**Polar metabolites of Veillonella parvula cells grown with lactate, nitrate or both**

Veillonella parvula uses lactate as its main carbon and energy source and can also reduce nitrate as an electron acceptor. Cells of strain SKV38, which carries an insertion in its xanthine dehydrogenase gene, were grown anaerobically in a rich yeast extract and casitone medium. The medium was supplemented with lactate, nitrate or both, and cells were harvested at mid-exponential phase for HILIC LC-MS profiling.

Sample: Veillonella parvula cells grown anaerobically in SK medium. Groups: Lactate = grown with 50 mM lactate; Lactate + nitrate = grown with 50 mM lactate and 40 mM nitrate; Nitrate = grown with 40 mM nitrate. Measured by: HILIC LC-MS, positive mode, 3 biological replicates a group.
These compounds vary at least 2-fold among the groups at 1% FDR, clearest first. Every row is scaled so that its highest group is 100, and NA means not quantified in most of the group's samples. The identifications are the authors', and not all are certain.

Hydroxyproline: Lactate = 100, Lactate + nitrate = 34, Nitrate = 2; Hemin: Lactate = 4, Lactate + nitrate = 35, Nitrate = 100; Aspartic acid: Lactate = 22, Lactate + nitrate = 100, Nitrate = 6; 3-Hydroxynorvaline: Lactate = 39, Lactate + nitrate = 100, Nitrate = 14; Phenylalanyl-glutamic acid: Lactate = 100, Lactate + nitrate = 53, Nitrate = 15; DG 36:2: Lactate = 18, Lactate + nitrate = 75, Nitrate = 100; Lys-Gln: Lactate = 24, Lactate + nitrate = 33, Nitrate = 100; Norharmane: Lactate = 100, Lactate + nitrate = 96, Nitrate = 20; Hypoxanthine: Lactate = 27, Lactate + nitrate = 100, Nitrate = 42; N6-Acetyllysine: Lactate = 100, Lactate + nitrate = 35, Nitrate = 26; Methionine sulfoxide: Lactate = 99, Lactate + nitrate = 100, Nitrate = 37; Alanyl-lysine: Lactate = 33, Lactate + nitrate = 63, Nitrate = 100; Guanosine: Lactate = 100, Lactate + nitrate = 39, Nitrate = 37; Histidine: Lactate = 37, Lactate + nitrate = 50, Nitrate = 100.
Agmatine: Lactate = 50, Lactate + nitrate = 35, Nitrate = 100; Cytidine: Lactate = 52, Lactate + nitrate = 100, Nitrate = 38; N-Acetylhistidine: Lactate = 43, Lactate + nitrate = 100, Nitrate = 41.

Several metabolites differ between the growth conditions. Hemin, histidine and agmatine are highest in cells given nitrate without lactate, while hydroxyproline and N6-acetyllysine are highest with lactate alone. Aspartic acid peaks when both lactate and nitrate are present.